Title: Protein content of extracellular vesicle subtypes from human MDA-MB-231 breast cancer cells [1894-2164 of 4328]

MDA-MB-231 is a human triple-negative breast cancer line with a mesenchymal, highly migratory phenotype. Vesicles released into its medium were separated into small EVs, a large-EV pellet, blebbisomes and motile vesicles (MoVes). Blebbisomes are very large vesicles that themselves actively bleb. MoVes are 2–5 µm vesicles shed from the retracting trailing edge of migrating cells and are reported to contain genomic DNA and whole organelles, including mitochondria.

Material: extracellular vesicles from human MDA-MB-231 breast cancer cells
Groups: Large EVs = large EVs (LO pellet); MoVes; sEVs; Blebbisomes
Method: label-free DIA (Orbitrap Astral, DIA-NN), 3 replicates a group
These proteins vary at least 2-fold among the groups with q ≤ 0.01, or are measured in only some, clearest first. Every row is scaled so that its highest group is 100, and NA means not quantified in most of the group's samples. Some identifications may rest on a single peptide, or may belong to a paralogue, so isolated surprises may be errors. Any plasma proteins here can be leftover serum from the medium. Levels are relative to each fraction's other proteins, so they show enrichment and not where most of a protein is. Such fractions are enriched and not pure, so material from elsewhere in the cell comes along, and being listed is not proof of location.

symbol	Large EVs	MoVes	sEVs	Blebbisomes
TMEM59	22	43	63	100
PSIP1	NA	14	100	32
TRAF1	21	85	58	100
PPP1R2	100	NA	28	16
STX8	57	29	100	54
LYPLA1	36	100	34	59
SORT1	61	91	35	100
CPA1	35	49	100	14
PURB	100	29	41	35
SPPL3	100	18	16	11
CRTAP	84	100	32	52
ZDHHC8	NA	8	100	21
NXF1	33	23	100	44
PDGFRL	NA	8	100	8
DLGAP4	21	29	100	60
WDFY1	25	35	100	53
CHMP2A	32	36	100	32
MAP4K4	33	40	100	31
PRDX1	82	100	33	84
UXS1	40	41	100	29
PRAF2	100	39	25	38
PLXND1	100	28	77	49
YARS1	35	75	100	86
PSMA6	100	77	31	77
ANXA3	100	51	93	37
NEMF	23	47	100	53
PCSK9	50	20	100	20
GGCT	100	49	21	46
INTS9	34	14	100	24
PLD3	35	59	59	100
NEDD1	20	22	100	20
ISCA1	29	100	NA	42
PEA15	39	75	26	100
TSPAN8	NA	100	76	22
SRRM2	NA	19	100	23
ACBD3	100	26	67	36
CRIM1	20	43	88	100
TRMT2B	38	100	12	35
RPS25	77	51	34	100
S100A13	100	55	57	34
SUMO3	100	37	30	61
SLC1A4	100	51	84	34
TOMM70	100	37	29	72
DHRS1	45	100	13	91
HDGFL2	41	9	100	16
NUMA1	68	24	100	51
HFE	100	85	31	58
ECHDC1	32	100	28	58
SEC31A	33	31	100	36
SLC7A5	100	57	32	40
AHNAK	35	100	93	53
ATP9A	100	58	43	21
PHLDA1	27	95	100	38
SRM	29	59	100	57
RAD50	23	28	100	44
COG7	22	30	100	35
SKIC3	100	14	20	23
BZW1	100	32	42	40
SFN	100	64	31	55
MRPS14	34	100	7	58
GDI2	100	63	37	50
HSPA1A	43	38	100	54
RPS21	52	37	19	100
GINS3	100	NA	35	6
CSTB	100	68	26	76
PGAM1	100	55	36	53
TMEM167A	83	100	21	59
MAGOHB	100	32	24	40
DDAH1	100	43	31	33
ULBP2	47	100	30	74
CST1	18	100	21	24
SEPTIN6	100	37	36	23
DIPK2A	43	100	25	37
MLYCD	61	100	10	67
HNRNPH2	NA	24	100	21
DNAJC8	100	26	26	42
YWHAG	100	77	29	53
GCNT2	48	100	24	35
EIF2B4	29	41	100	76
STK38	26	84	100	62
MT-ATP6	38	100	NA	68
RPL4	36	37	100	61
NCCRP1	100	18	5	15
AGR2	NA	100	NA	18
RMC1	20	33	100	34
DDX39B	89	33	100	50
MPG	NA	15	100	23
RNH1	37	100	55	95
NEDD4	28	46	100	50
UBA6	31	53	100	53
FDPS	93	100	33	100
FOXRED2	30	100	19	35
GLO1	100	66	30	78
NARS2	27	100	20	45
PLPP4	100	36	26	59
POF1B	100	24	10	18
SNRPD2	90	34	100	72
CHID1	57	100	28	42
SNX3	33	43	100	79
PLOD1	36	100	44	35
POGLUT2	95	100	20	18
PRKAR2A	100	35	63	32
EIF5	100	33	66	35
ELP3	23	43	100	61
AQR	34	29	100	40
UTP4	30	19	100	49
PPP4R3A	79	24	100	32
CPSF2	55	25	100	32
KIDINS220	33	48	100	76
NENF	69	100	7	47
OXSR1	27	68	100	57
ALDH4A1	28	100	18	54
NEK9	28	48	100	48
LIG1	57	17	100	20
RCOR1	38	12	100	11
CANT1	72	100	30	41
SLC25A46	34	100	NA	61
FAHD2A	28	100	31	45
RFC4	28	40	100	56
TOLLIP	28	33	100	55
ATL3	71	60	34	100
PABPC4	34	61	81	100
FN3K	NA	23	100	7
RRM1	27	63	100	64
SRP9	82	56	24	100
DCUN1D5	30	21	100	36
ITGA2	55	100	44	36
ATM	44	21	100	27
MCM3	49	29	100	55
NCBP3	NA	NA	100	13
VAPA	84	50	33	100
COX10	11	100	NA	73
SRP72	32	37	100	51
PLS1	87	100	22	70
OTULIN	15	82	100	91
EPG5	27	51	100	60
GINM1	27	48	80	100
BAG2	29	49	51	100
SPTBN4	10	100	NA	47
COX17	11	100	NA	35
KIFBP	27	54	100	60
GCDH	7	100	9	43
P3H2	29	100	23	31
RPS7	73	65	20	100
PRELID1	25	100	17	59
ANGPTL3	100	23	49	12
CCZ1B	27	45	100	50
TUBA4A	34	55	100	41
RNF19B	NA	9	100	60
FLVCR1	100	26	42	25
NAA35	22	58	100	69
METTL1	NA	27	100	13
NME7	21	47	100	61
COMMD2	100	19	20	20
ANGEL2	40	100	8	67
TGM2	35	77	83	100
ADAM8	17	100	39	44
TUBGCP6	NA	14	100	19
ACTG1	72	100	28	72
NOL6	39	10	100	33
HTRA3	63	14	100	NA
MYBBP1A	32	29	100	51
UPP1	23	25	100	24
NUDT5	100	72	33	70
COQ6	37	100	26	70
CHRDL2	84	100	NA	29
CA9	NA	25	100	17
SMARCA5	27	24	100	36
GMPS	30	30	100	29
PSMD2	35	53	100	69
TXLNG	37	65	21	100
SH3BP4	27	69	100	38
BPNT1	100	92	31	76
SRXN1	46	100	23	67
HNRNPDL	35	25	100	67
HGS	38	35	100	59
STX2	100	39	52	26
PCDH1	90	36	100	10
LYPLAL1	20	100	51	41
LSM12	25	48	100	72
GMPPA	33	35	100	35
TMEM9B	59	100	26	53
TSPAN1	NA	17	100	16
RPL3	29	37	100	55
B4GALT3	38	100	17	22
CAPNS1	100	75	34	81
LDHB	100	69	35	64
YES1	30	73	100	68
SNRPB	60	22	100	38
FNDC3B	24	58	100	83
DDX20	21	31	100	43
ENTR1	100	28	10	75
STXBP1	95	35	100	52
GATAD2A	100	19	58	9
MSH2	24	29	100	36
GUK1	NA	100	11	41
IGSF3	87	47	100	26
TRNT1	53	100	28	48
CLNS1A	100	29	40	27
TMED3	100	73	20	85
SLC2A3	100	32	50	36
SNU13	58	24	76	100
PRPS1	29	100	72	90
STIP1	97	80	38	100
CNOT9	25	65	74	100
PRELID2	81	100	11	49
RPS13	100	46	34	96
RRAS	38	54	100	50
U2SURP	37	23	100	47
DHCR24	52	98	25	100
SLC20A1	35	42	100	81
GDF15	84	16	100	15
FTSJ3	100	17	62	49
YBEY	26	100	13	44
GAR1	41	26	100	56
JTB	76	100	27	48
CCN2	100	35	92	40
TIMMDC1	19	77	NA	100
AJUBA	NA	35	100	16
UAP1	32	45	100	35
LIPG	NA	11	100	11
UBXN7	100	NA	37	12
TTI1	17	53	65	100
MFAP3	27	46	100	74
BYSL	27	53	100	83
RHOF	24	89	100	80
PSMB7	100	43	31	65
MARS2	62	100	26	49
HTATSF1	50	14	100	15
TGFBR1	23	36	100	58
IFI16	28	31	100	46
MGAT1	60	100	31	32
GSTO1	100	67	37	74
AMY1B	100	13	72	13
ALAS1	100	100	NA	31
NDUFAF4	13	100	NA	90
PDGFRB	100	22	83	53
EXTL2	71	100	27	37
EHHADH	42	100	14	66
PRNP	69	60	39	100
ENTPD3	63	100	21	17
CTDSPL	26	69	55	100
IPO7	100	64	35	72
MUC4	NA	83	100	10
PMVK	16	69	100	57
SLC25A51	33	100	NA	81
ACTBL2	80	100	21	71
SART3	87	26	100	26
DOCK7	33	95	100	78
UGDH	34	47	100	50
GNE	27	33	100	40
PAK4	31	65	100	51
GALNS	78	100	16	68
PRPS2	34	100	86	95
CAVIN1	81	59	37	100
SOD1	100	96	32	76
OCRL	21	41	100	34
TXN2	26	100	NA	46
RPL34	58	35	100	47
TCTN3	34	100	15	22
EPB41L2	46	100	68	32
BAZ1B	100	22	92	31
CYBRD1	13	27	100	31
PCDHB8	16	35	52	100
TACC3	20	64	17	100
LDAF1	28	99	21	100
PRPF31	34	21	100	23
MED23	31	29	100	22
RMDN3	100	NA	14	16
ACVR1	26	41	100	48
RPS10	29	39	31	100